# Protein levels across a six-stage differentiation time course of immortalized human skeletal muscle myoblasts (KM155C25) [1-162 of 974]

An immortalized human satellite-cell line was grown as proliferating myoblasts in serum-rich medium containing growth factors. It was then switched at confluence to serum-free medium with insulin, which triggers exit from the cell cycle and fusion into multinucleated myotubes. Whole-cell protein was sampled during proliferation, at confluence, and one to four days after the switch.

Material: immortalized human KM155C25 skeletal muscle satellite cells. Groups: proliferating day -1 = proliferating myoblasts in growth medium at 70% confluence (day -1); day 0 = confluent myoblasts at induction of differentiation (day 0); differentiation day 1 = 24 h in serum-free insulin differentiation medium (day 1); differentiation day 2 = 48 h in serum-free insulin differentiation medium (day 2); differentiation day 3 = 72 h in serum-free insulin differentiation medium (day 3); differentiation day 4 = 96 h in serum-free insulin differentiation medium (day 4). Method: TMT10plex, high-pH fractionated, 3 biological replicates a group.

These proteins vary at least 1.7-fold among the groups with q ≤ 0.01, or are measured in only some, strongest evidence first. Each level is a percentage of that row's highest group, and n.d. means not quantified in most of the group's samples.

SLC5A3: proliferating day -1 = 21, day 0 = 23, differentiation day 1 = 100, differentiation day 2 = 55, differentiation day 3 = 29, differentiation day 4 = 27; TNNT3: proliferating day -1 = 7, day 0 = 10, differentiation day 1 = 11, differentiation day 2 = 13, differentiation day 3 = 50, differentiation day 4 = 100; MYMX: proliferating day -1 = 17, day 0 = 35, differentiation day 1 = 94, differentiation day 2 = 100, differentiation day 3 = 59, differentiation day 4 = 28; SOX4: proliferating day -1 = 19, day 0 = 17, differentiation day 1 = 100, differentiation day 2 = 45, differentiation day 3 = 28, differentiation day 4 = 20; TNNC1: proliferating day -1 = 10, day 0 = 12, differentiation day 1 = 22, differentiation day 2 = 37, differentiation day 3 = 86, differentiation day 4 = 100; MYH2: proliferating day -1 = 10, day 0 = 12, differentiation day 1 = 13, differentiation day 2 = 15, differentiation day 3 = 57, differentiation day 4 = 100; TMEM38A: proliferating day -1 = 10, day 0 = 12, differentiation day 1 = 23, differentiation day 2 = 30, differentiation day 3 = 68, differentiation day 4 = 100; GPM6B: proliferating day -1 = 13, day 0 = 25, differentiation day 1 = 100, differentiation day 2 = 91, differentiation day 3 = 91, differentiation day 4 = 85; MYH3: proliferating day -1 = 12, day 0 = 14, differentiation day 1 = 14, differentiation day 2 = 14, differentiation day 3 = 50, differentiation day 4 = 100; FABP3: proliferating day -1 = 11, day 0 = 14, differentiation day 1 = 23, differentiation day 2 = 23, differentiation day 3 = 58, differentiation day 4 = 100.
CCN2: proliferating day -1 = 100, day 0 = 80, differentiation day 1 = 20, differentiation day 2 = 24, differentiation day 3 = 35, differentiation day 4 = 49; MYH8: proliferating day -1 = 12, day 0 = 13, differentiation day 1 = 14, differentiation day 2 = 18, differentiation day 3 = 63, differentiation day 4 = 100; PSAP: proliferating day -1 = 25, day 0 = 34, differentiation day 1 = 100, differentiation day 2 = 61, differentiation day 3 = 51, differentiation day 4 = 55; MYH7: proliferating day -1 = 13, day 0 = 14, differentiation day 1 = 15, differentiation day 2 = 15, differentiation day 3 = 39, differentiation day 4 = 100; ABI3BP: proliferating day -1 = 35, day 0 = 31, differentiation day 1 = 18, differentiation day 2 = 19, differentiation day 3 = 56, differentiation day 4 = 100; PGAM2: proliferating day -1 = 12, day 0 = 13, differentiation day 1 = 23, differentiation day 2 = 34, differentiation day 3 = 71, differentiation day 4 = 100; CASQ2: proliferating day -1 = 12, day 0 = 17, differentiation day 1 = 20, differentiation day 2 = 18, differentiation day 3 = 58, differentiation day 4 = 100; SLC6A6: proliferating day -1 = 22, day 0 = 24, differentiation day 1 = 100, differentiation day 2 = 43, differentiation day 3 = 22, differentiation day 4 = 23; CDKN1C: proliferating day -1 = 21, day 0 = 31, differentiation day 1 = 100, differentiation day 2 = 92, differentiation day 3 = 56, differentiation day 4 = 43; TNNC2: proliferating day -1 = 12, day 0 = 16, differentiation day 1 = 20, differentiation day 2 = 29, differentiation day 3 = 74, differentiation day 4 = 100.
ANKRD10: proliferating day -1 = 24, day 0 = 36, differentiation day 1 = 100, differentiation day 2 = 40, differentiation day 3 = 35, differentiation day 4 = 56; MYL6B: proliferating day -1 = 14, day 0 = 15, differentiation day 1 = 19, differentiation day 2 = 28, differentiation day 3 = 69, differentiation day 4 = 100; CKM: proliferating day -1 = 13, day 0 = 14, differentiation day 1 = 20, differentiation day 2 = 24, differentiation day 3 = 69, differentiation day 4 = 100; CACNG1: proliferating day -1 = 14, day 0 = 19, differentiation day 1 = 20, differentiation day 2 = 25, differentiation day 3 = 66, differentiation day 4 = 100; TNNI2: proliferating day -1 = 15, day 0 = 18, differentiation day 1 = 16, differentiation day 2 = 19, differentiation day 3 = 60, differentiation day 4 = 100; ENO3: proliferating day -1 = 14, day 0 = 16, differentiation day 1 = 22, differentiation day 2 = 26, differentiation day 3 = 68, differentiation day 4 = 100; SCD: proliferating day -1 = 16, day 0 = 18, differentiation day 1 = 20, differentiation day 2 = 17, differentiation day 3 = 68, differentiation day 4 = 100; DCLK1: proliferating day -1 = 15, day 0 = 18, differentiation day 1 = 38, differentiation day 2 = 40, differentiation day 3 = 67, differentiation day 4 = 100; KLHL40: proliferating day -1 = 15, day 0 = 17, differentiation day 1 = 23, differentiation day 2 = 29, differentiation day 3 = 70, differentiation day 4 = 100; SH3BGR: proliferating day -1 = 11, day 0 = 15, differentiation day 1 = 17, differentiation day 2 = 20, differentiation day 3 = 55, differentiation day 4 = 100.
SGCG: proliferating day -1 = 16, day 0 = 19, differentiation day 1 = 23, differentiation day 2 = 22, differentiation day 3 = 61, differentiation day 4 = 100; SMYD1: proliferating day -1 = 15, day 0 = 21, differentiation day 1 = 29, differentiation day 2 = 47, differentiation day 3 = 92, differentiation day 4 = 100; HRC: proliferating day -1 = 17, day 0 = 19, differentiation day 1 = 20, differentiation day 2 = 24, differentiation day 3 = 64, differentiation day 4 = 100; CAVIN4: proliferating day -1 = 16, day 0 = 21, differentiation day 1 = 34, differentiation day 2 = 36, differentiation day 3 = 78, differentiation day 4 = 100; ARPP21: proliferating day -1 = 16, day 0 = 19, differentiation day 1 = 22, differentiation day 2 = 35, differentiation day 3 = 78, differentiation day 4 = 100; MYL11: proliferating day -1 = 17, day 0 = 18, differentiation day 1 = 20, differentiation day 2 = 22, differentiation day 3 = 65, differentiation day 4 = 100; MYL4: proliferating day -1 = 16, day 0 = 18, differentiation day 1 = 21, differentiation day 2 = 29, differentiation day 3 = 73, differentiation day 4 = 100; GAS1: proliferating day -1 = 27, day 0 = 43, differentiation day 1 = 100, differentiation day 2 = 76, differentiation day 3 = 59, differentiation day 4 = 54; UNC45B: proliferating day -1 = 18, day 0 = 19, differentiation day 1 = 22, differentiation day 2 = 30, differentiation day 3 = 74, differentiation day 4 = 100; AIF1L: proliferating day -1 = 17, day 0 = 19, differentiation day 1 = 22, differentiation day 2 = 24, differentiation day 3 = 76, differentiation day 4 = 100.
TNNI1: proliferating day -1 = 17, day 0 = 20, differentiation day 1 = 28, differentiation day 2 = 42, differentiation day 3 = 88, differentiation day 4 = 100; UBE2C: proliferating day -1 = 100, day 0 = 69, differentiation day 1 = 24, differentiation day 2 = 20, differentiation day 3 = 18, differentiation day 4 = 18; UBE2T: proliferating day -1 = 100, day 0 = 76, differentiation day 1 = 24, differentiation day 2 = 33, differentiation day 3 = 41, differentiation day 4 = 37; TTN: proliferating day -1 = 19, day 0 = 23, differentiation day 1 = 41, differentiation day 2 = 44, differentiation day 3 = 86, differentiation day 4 = 100; APOBEC2: proliferating day -1 = 19, day 0 = 21, differentiation day 1 = 24, differentiation day 2 = 29, differentiation day 3 = 70, differentiation day 4 = 100; RRM2: proliferating day -1 = 100, day 0 = 70, differentiation day 1 = 22, differentiation day 2 = 23, differentiation day 3 = 22, differentiation day 4 = 23; CACNB1: proliferating day -1 = 20, day 0 = 25, differentiation day 1 = 25, differentiation day 2 = 30, differentiation day 3 = 67, differentiation day 4 = 100; CKB: proliferating day -1 = 19, day 0 = 22, differentiation day 1 = 29, differentiation day 2 = 43, differentiation day 3 = 83, differentiation day 4 = 100; LDB3: proliferating day -1 = 20, day 0 = 25, differentiation day 1 = 32, differentiation day 2 = 32, differentiation day 3 = 65, differentiation day 4 = 100; TMOD1: proliferating day -1 = 19, day 0 = 21, differentiation day 1 = 27, differentiation day 2 = 33, differentiation day 3 = 80, differentiation day 4 = 100.
EEF1A2: proliferating day -1 = 21, day 0 = 22, differentiation day 1 = 24, differentiation day 2 = 25, differentiation day 3 = 67, differentiation day 4 = 100; SMTN: proliferating day -1 = 100, day 0 = 62, differentiation day 1 = 34, differentiation day 2 = 44, differentiation day 3 = 71, differentiation day 4 = 72; F13A1: proliferating day -1 = 20, day 0 = 21, differentiation day 1 = 29, differentiation day 2 = 34, differentiation day 3 = 71, differentiation day 4 = 100; FADS2: proliferating day -1 = 34, day 0 = 34, differentiation day 1 = 24, differentiation day 2 = 24, differentiation day 3 = 69, differentiation day 4 = 100; CDC20: proliferating day -1 = 100, day 0 = 50, differentiation day 1 = 24, differentiation day 2 = 23, differentiation day 3 = 25, differentiation day 4 = 26; HMGCS1: proliferating day -1 = 35, day 0 = 31, differentiation day 1 = 24, differentiation day 2 = 28, differentiation day 3 = 67, differentiation day 4 = 100; SERPINE1: proliferating day -1 = 100, day 0 = 56, differentiation day 1 = 26, differentiation day 2 = 26, differentiation day 3 = 21, differentiation day 4 = 22; RYR1: proliferating day -1 = 22, day 0 = 24, differentiation day 1 = 28, differentiation day 2 = 35, differentiation day 3 = 76, differentiation day 4 = 100; SMPX: proliferating day -1 = 21, day 0 = 25, differentiation day 1 = 24, differentiation day 2 = 32, differentiation day 3 = 76, differentiation day 4 = 100; TNNT2: proliferating day -1 = 21, day 0 = 24, differentiation day 1 = 35, differentiation day 2 = 52, differentiation day 3 = 92, differentiation day 4 = 100.
MYL1: proliferating day -1 = 23, day 0 = 25, differentiation day 1 = 28, differentiation day 2 = 29, differentiation day 3 = 57, differentiation day 4 = 100; NACA: proliferating day -1 = 22, day 0 = 25, differentiation day 1 = 40, differentiation day 2 = 49, differentiation day 3 = 88, differentiation day 4 = 100; CCN1: proliferating day -1 = 100, day 0 = 69, differentiation day 1 = 29, differentiation day 2 = 30, differentiation day 3 = 35, differentiation day 4 = 54; IFIT2: proliferating day -1 = 20, day 0 = 23, differentiation day 1 = 29, differentiation day 2 = 32, differentiation day 3 = 54, differentiation day 4 = 100; DTNA: proliferating day -1 = 22, day 0 = 25, differentiation day 1 = 35, differentiation day 2 = 34, differentiation day 3 = 63, differentiation day 4 = 100; MT1F: proliferating day -1 = 100, day 0 = 68, differentiation day 1 = 75, differentiation day 2 = 68, differentiation day 3 = 34, differentiation day 4 = 24; GPNMB: proliferating day -1 = 23, day 0 = 26, differentiation day 1 = 78, differentiation day 2 = 100, differentiation day 3 = 54, differentiation day 4 = 56; APOE: proliferating day -1 = 23, day 0 = 27, differentiation day 1 = 63, differentiation day 2 = 63, differentiation day 3 = 90, differentiation day 4 = 100; NEB: proliferating day -1 = 23, day 0 = 27, differentiation day 1 = 32, differentiation day 2 = 32, differentiation day 3 = 70, differentiation day 4 = 100; ISG15: proliferating day -1 = 24, day 0 = 27, differentiation day 1 = 33, differentiation day 2 = 35, differentiation day 3 = 47, differentiation day 4 = 100.
PCLAF: proliferating day -1 = 100, day 0 = 61, differentiation day 1 = 20, differentiation day 2 = 24, differentiation day 3 = 24, differentiation day 4 = 27; DHFR: proliferating day -1 = 100, day 0 = 90, differentiation day 1 = 42, differentiation day 2 = 34, differentiation day 3 = 23, differentiation day 4 = 23; LAMA4: proliferating day -1 = 19, day 0 = 31, differentiation day 1 = 38, differentiation day 2 = 47, differentiation day 3 = 90, differentiation day 4 = 100; RDH5: proliferating day -1 = 25, day 0 = 34, differentiation day 1 = 42, differentiation day 2 = 36, differentiation day 3 = 64, differentiation day 4 = 100; IFIT1: proliferating day -1 = 25, day 0 = 33, differentiation day 1 = 32, differentiation day 2 = 31, differentiation day 3 = 47, differentiation day 4 = 100; SEMA7A: proliferating day -1 = 100, day 0 = 62, differentiation day 1 = 23, differentiation day 2 = 22, differentiation day 3 = 23, differentiation day 4 = 27; MYBPC2: proliferating day -1 = 25, day 0 = 27, differentiation day 1 = 28, differentiation day 2 = 27, differentiation day 3 = 64, differentiation day 4 = 100; CKS1B: proliferating day -1 = 100, day 0 = 74, differentiation day 1 = 45, differentiation day 2 = 34, differentiation day 3 = 23, differentiation day 4 = 24; FILIP1: proliferating day -1 = 23, day 0 = 21, differentiation day 1 = 20, differentiation day 2 = 36, differentiation day 3 = 76, differentiation day 4 = 100; PLAT: proliferating day -1 = 100, day 0 = 85, differentiation day 1 = 33, differentiation day 2 = 34, differentiation day 3 = 46, differentiation day 4 = 57.
PTX3: proliferating day -1 = 100, day 0 = 79, differentiation day 1 = 28, differentiation day 2 = 31, differentiation day 3 = 32, differentiation day 4 = 35; PPM1E: proliferating day -1 = 24, day 0 = 28, differentiation day 1 = 30, differentiation day 2 = 30, differentiation day 3 = 69, differentiation day 4 = 100; SYNPO2L: proliferating day -1 = 25, day 0 = 31, differentiation day 1 = 52, differentiation day 2 = 57, differentiation day 3 = 87, differentiation day 4 = 100; CAMK2B: proliferating day -1 = 30, day 0 = 32, differentiation day 1 = 27, differentiation day 2 = 27, differentiation day 3 = 58, differentiation day 4 = 100; TRIM54: proliferating day -1 = 25, day 0 = 30, differentiation day 1 = 37, differentiation day 2 = 37, differentiation day 3 = 75, differentiation day 4 = 100; TNNT1: proliferating day -1 = 25, day 0 = 25, differentiation day 1 = 30, differentiation day 2 = 36, differentiation day 3 = 76, differentiation day 4 = 100; CRYAB: proliferating day -1 = 26, day 0 = 27, differentiation day 1 = 33, differentiation day 2 = 40, differentiation day 3 = 76, differentiation day 4 = 100; SRPK3: proliferating day -1 = 23, day 0 = 27, differentiation day 1 = 40, differentiation day 2 = 55, differentiation day 3 = 88, differentiation day 4 = 100; HSPB3: proliferating day -1 = 26, day 0 = 31, differentiation day 1 = 37, differentiation day 2 = 40, differentiation day 3 = 81, differentiation day 4 = 100; XIRP2: proliferating day -1 = 25, day 0 = 23, differentiation day 1 = 29, differentiation day 2 = 36, differentiation day 3 = 78, differentiation day 4 = 100.
AFAP1L1: proliferating day -1 = 26, day 0 = 28, differentiation day 1 = 31, differentiation day 2 = 33, differentiation day 3 = 72, differentiation day 4 = 100; CUTA: proliferating day -1 = 100, day 0 = 31, differentiation day 1 = 71, differentiation day 2 = 73, differentiation day 3 = 34, differentiation day 4 = 22; PDE2A: proliferating day -1 = 26, day 0 = 34, differentiation day 1 = 38, differentiation day 2 = 46, differentiation day 3 = 83, differentiation day 4 = 100; BCAM: proliferating day -1 = 25, day 0 = 28, differentiation day 1 = 41, differentiation day 2 = 54, differentiation day 3 = 86, differentiation day 4 = 100; PBK: proliferating day -1 = 100, day 0 = 80, differentiation day 1 = 38, differentiation day 2 = 33, differentiation day 3 = 23, differentiation day 4 = 24; MT1E: proliferating day -1 = 100, day 0 = 69, differentiation day 1 = 41, differentiation day 2 = 41, differentiation day 3 = 26, differentiation day 4 = 22; TPM1: proliferating day -1 = 36, day 0 = 33, differentiation day 1 = 26, differentiation day 2 = 42, differentiation day 3 = 85, differentiation day 4 = 100; CCND1: proliferating day -1 = 100, day 0 = 85, differentiation day 1 = 28, differentiation day 2 = 34, differentiation day 3 = 31, differentiation day 4 = 32; STAC3: proliferating day -1 = 26, day 0 = 33, differentiation day 1 = 47, differentiation day 2 = 54, differentiation day 3 = 88, differentiation day 4 = 100; LMOD3: proliferating day -1 = 26, day 0 = 31, differentiation day 1 = 43, differentiation day 2 = 57, differentiation day 3 = 98, differentiation day 4 = 100.
LMOD2: proliferating day -1 = 25, day 0 = 26, differentiation day 1 = 29, differentiation day 2 = 30, differentiation day 3 = 72, differentiation day 4 = 100; REEP1: proliferating day -1 = 28, day 0 = 27, differentiation day 1 = 33, differentiation day 2 = 34, differentiation day 3 = 74, differentiation day 4 = 100; MYOM1: proliferating day -1 = 29, day 0 = 29, differentiation day 1 = 28, differentiation day 2 = 29, differentiation day 3 = 62, differentiation day 4 = 100; IFIT3: proliferating day -1 = 28, day 0 = 34, differentiation day 1 = 32, differentiation day 2 = 32, differentiation day 3 = 47, differentiation day 4 = 100; DMD: proliferating day -1 = 28, day 0 = 32, differentiation day 1 = 35, differentiation day 2 = 37, differentiation day 3 = 68, differentiation day 4 = 100; MT2A: proliferating day -1 = 100, day 0 = 75, differentiation day 1 = 57, differentiation day 2 = 54, differentiation day 3 = 32, differentiation day 4 = 27; CHSY1: proliferating day -1 = 100, day 0 = 86, differentiation day 1 = 34, differentiation day 2 = 52, differentiation day 3 = 62, differentiation day 4 = 69; PADI2: proliferating day -1 = 27, day 0 = 30, differentiation day 1 = 31, differentiation day 2 = 36, differentiation day 3 = 71, differentiation day 4 = 100; ATP2A1: proliferating day -1 = 27, day 0 = 30, differentiation day 1 = 34, differentiation day 2 = 46, differentiation day 3 = 90, differentiation day 4 = 100; TMBIM6: proliferating day -1 = 100, day 0 = 77, differentiation day 1 = 54, differentiation day 2 = 59, differentiation day 3 = 32, differentiation day 4 = 28.
UHRF1: proliferating day -1 = 100, day 0 = 95, differentiation day 1 = 34, differentiation day 2 = 39, differentiation day 3 = 51, differentiation day 4 = 43; PDCD4: proliferating day -1 = 44, day 0 = 71, differentiation day 1 = 100, differentiation day 2 = 78, differentiation day 3 = 69, differentiation day 4 = 63; MYOM2: proliferating day -1 = 22, day 0 = 24, differentiation day 1 = 27, differentiation day 2 = 32, differentiation day 3 = 68, differentiation day 4 = 100; TPX2: proliferating day -1 = 100, day 0 = 73, differentiation day 1 = 31, differentiation day 2 = 30, differentiation day 3 = 29, differentiation day 4 = 30; XIRP1: proliferating day -1 = 28, day 0 = 29, differentiation day 1 = 33, differentiation day 2 = 44, differentiation day 3 = 91, differentiation day 4 = 100; SPDL1: proliferating day -1 = 100, day 0 = 71, differentiation day 1 = 32, differentiation day 2 = 37, differentiation day 3 = 40, differentiation day 4 = 37; BIRC5: proliferating day -1 = 100, day 0 = 85, differentiation day 1 = 38, differentiation day 2 = 29, differentiation day 3 = 28, differentiation day 4 = 27; OBSCN: proliferating day -1 = 29, day 0 = 30, differentiation day 1 = 32, differentiation day 2 = 35, differentiation day 3 = 71, differentiation day 4 = 100; CCDC141: proliferating day -1 = 28, day 0 = 38, differentiation day 1 = 45, differentiation day 2 = 48, differentiation day 3 = 73, differentiation day 4 = 100; TXLNB: proliferating day -1 = 29, day 0 = 31, differentiation day 1 = 41, differentiation day 2 = 45, differentiation day 3 = 79, differentiation day 4 = 100.
HSPB2: proliferating day -1 = 28, day 0 = 30, differentiation day 1 = 35, differentiation day 2 = 44, differentiation day 3 = 78, differentiation day 4 = 100; FDPS: proliferating day -1 = 51, day 0 = 51, differentiation day 1 = 43, differentiation day 2 = 37, differentiation day 3 = 57, differentiation day 4 = 100; OBSL1: proliferating day -1 = 30, day 0 = 32, differentiation day 1 = 31, differentiation day 2 = 38, differentiation day 3 = 77, differentiation day 4 = 100; TK1: proliferating day -1 = 100, day 0 = 81, differentiation day 1 = 35, differentiation day 2 = 31, differentiation day 3 = 30, differentiation day 4 = 33; SPAG5: proliferating day -1 = 100, day 0 = 74, differentiation day 1 = 42, differentiation day 2 = 34, differentiation day 3 = 30, differentiation day 4 = 29; MAPRE3: proliferating day -1 = 30, day 0 = 33, differentiation day 1 = 34, differentiation day 2 = 37, differentiation day 3 = 76, differentiation day 4 = 100; KLHL41: proliferating day -1 = 30, day 0 = 38, differentiation day 1 = 55, differentiation day 2 = 59, differentiation day 3 = 91, differentiation day 4 = 100; MKI67: proliferating day -1 = 100, day 0 = 90, differentiation day 1 = 46, differentiation day 2 = 35, differentiation day 3 = 29, differentiation day 4 = 30; RTN4: proliferating day -1 = 30, day 0 = 35, differentiation day 1 = 43, differentiation day 2 = 47, differentiation day 3 = 82, differentiation day 4 = 100; ITGB1BP2: proliferating day -1 = 30, day 0 = 35, differentiation day 1 = 40, differentiation day 2 = 46, differentiation day 3 = 97, differentiation day 4 = 100.
TYMS: proliferating day -1 = 100, day 0 = 77, differentiation day 1 = 37, differentiation day 2 = 35, differentiation day 3 = 31, differentiation day 4 = 36; TPD52: proliferating day -1 = 25, day 0 = 24, differentiation day 1 = 78, differentiation day 2 = 84, differentiation day 3 = 100, differentiation day 4 = 95; MYBPH: proliferating day -1 = 30, day 0 = 38, differentiation day 1 = 36, differentiation day 2 = 53, differentiation day 3 = 98, differentiation day 4 = 100; SNTB1: proliferating day -1 = 31, day 0 = 39, differentiation day 1 = 58, differentiation day 2 = 61, differentiation day 3 = 87, differentiation day 4 = 100; FAM20B: proliferating day -1 = 42, day 0 = 45, differentiation day 1 = 33, differentiation day 2 = 39, differentiation day 3 = 82, differentiation day 4 = 100; SLC12A7: proliferating day -1 = 32, day 0 = 43, differentiation day 1 = 100, differentiation day 2 = 91, differentiation day 3 = 82, differentiation day 4 = 73; TPM2: proliferating day -1 = 38, day 0 = 37, differentiation day 1 = 31, differentiation day 2 = 47, differentiation day 3 = 81, differentiation day 4 = 100; TMEM38B: proliferating day -1 = 31, day 0 = 36, differentiation day 1 = 38, differentiation day 2 = 40, differentiation day 3 = 77, differentiation day 4 = 100; WWTR1: proliferating day -1 = 69, day 0 = 61, differentiation day 1 = 36, differentiation day 2 = 47, differentiation day 3 = 68, differentiation day 4 = 100; ZWINT: proliferating day -1 = 100, day 0 = 78, differentiation day 1 = 31, differentiation day 2 = 30, differentiation day 3 = 36, differentiation day 4 = 37.
SGO2: proliferating day -1 = 100, day 0 = 75, differentiation day 1 = 37, differentiation day 2 = 32, differentiation day 3 = 36, differentiation day 4 = 38; SLC38A2: proliferating day -1 = 40, day 0 = 37, differentiation day 1 = 100, differentiation day 2 = 42, differentiation day 3 = 34, differentiation day 4 = 35; CCND3: proliferating day -1 = 70, day 0 = 72, differentiation day 1 = 38, differentiation day 2 = 100, differentiation day 3 = 70, differentiation day 4 = 56; SETD7: proliferating day -1 = 33, day 0 = 33, differentiation day 1 = 38, differentiation day 2 = 37, differentiation day 3 = 70, differentiation day 4 = 100; LDLR: proliferating day -1 = 63, day 0 = 50, differentiation day 1 = 36, differentiation day 2 = 42, differentiation day 3 = 81, differentiation day 4 = 100; GPC4: proliferating day -1 = 32, day 0 = 46, differentiation day 1 = 49, differentiation day 2 = 60, differentiation day 3 = 88, differentiation day 4 = 100; TFEB: proliferating day -1 = 49, day 0 = 47, differentiation day 1 = 34, differentiation day 2 = 48, differentiation day 3 = 76, differentiation day 4 = 100; GMPR: proliferating day -1 = 32, day 0 = 40, differentiation day 1 = 52, differentiation day 2 = 54, differentiation day 3 = 89, differentiation day 4 = 100; VWA5A: proliferating day -1 = 28, day 0 = 42, differentiation day 1 = 47, differentiation day 2 = 50, differentiation day 3 = 74, differentiation day 4 = 100; MYOT: proliferating day -1 = 32, day 0 = 33, differentiation day 1 = 35, differentiation day 2 = 40, differentiation day 3 = 81, differentiation day 4 = 100.
DUSP28: proliferating day -1 = 40, day 0 = 35, differentiation day 1 = 30, differentiation day 2 = 41, differentiation day 3 = 76, differentiation day 4 = 100; TOP2A: proliferating day -1 = 100, day 0 = 81, differentiation day 1 = 49, differentiation day 2 = 32, differentiation day 3 = 30, differentiation day 4 = 34; PPL: proliferating day -1 = 33, day 0 = 46, differentiation day 1 = 76, differentiation day 2 = 100, differentiation day 3 = 87, differentiation day 4 = 69; IDI1: proliferating day -1 = 47, day 0 = 41, differentiation day 1 = 39, differentiation day 2 = 36, differentiation day 3 = 68, differentiation day 4 = 100; COQ8A: proliferating day -1 = 33, day 0 = 41, differentiation day 1 = 55, differentiation day 2 = 53, differentiation day 3 = 66, differentiation day 4 = 100; ANLN: proliferating day -1 = 100, day 0 = 76, differentiation day 1 = 42, differentiation day 2 = 35, differentiation day 3 = 33, differentiation day 4 = 32; PLK1: proliferating day -1 = 100, day 0 = 63, differentiation day 1 = 39, differentiation day 2 = 35, differentiation day 3 = 33, differentiation day 4 = 38; TNFRSF12A: proliferating day -1 = 100, day 0 = 89, differentiation day 1 = 38, differentiation day 2 = 41, differentiation day 3 = 66, differentiation day 4 = 57; SHD: proliferating day -1 = 31, day 0 = 48, differentiation day 1 = 56, differentiation day 2 = 86, differentiation day 3 = 100, differentiation day 4 = 95; PRKAB2: proliferating day -1 = 33, day 0 = 40, differentiation day 1 = 43, differentiation day 2 = 40, differentiation day 3 = 65, differentiation day 4 = 100.
HGFAC: proliferating day -1 = 100, day 0 = 94, differentiation day 1 = 34, differentiation day 2 = 37, differentiation day 3 = 41, differentiation day 4 = 48; OLFML2A: proliferating day -1 = 33, day 0 = 47, differentiation day 1 = 74, differentiation day 2 = 100, differentiation day 3 = 95, differentiation day 4 = 79.

Sarcomeric and muscle-metabolic proteins climb steeply at days 3–4, including embryonic and neonatal myosin heavy chains (MYH3, MYH8), fast and slow troponins, creatine kinase M-type and calsequestrin-2. Proliferation proteins such as Ki-67, condensin subunit NCAPG and DIAPH3 are highest in proliferating cells and decline thereafter. The fusion protein myomixer and the cell-cycle inhibitor p57 (CDKN1C) peak transiently at days 1–2, fitting cell-cycle withdrawal and the onset of fusion.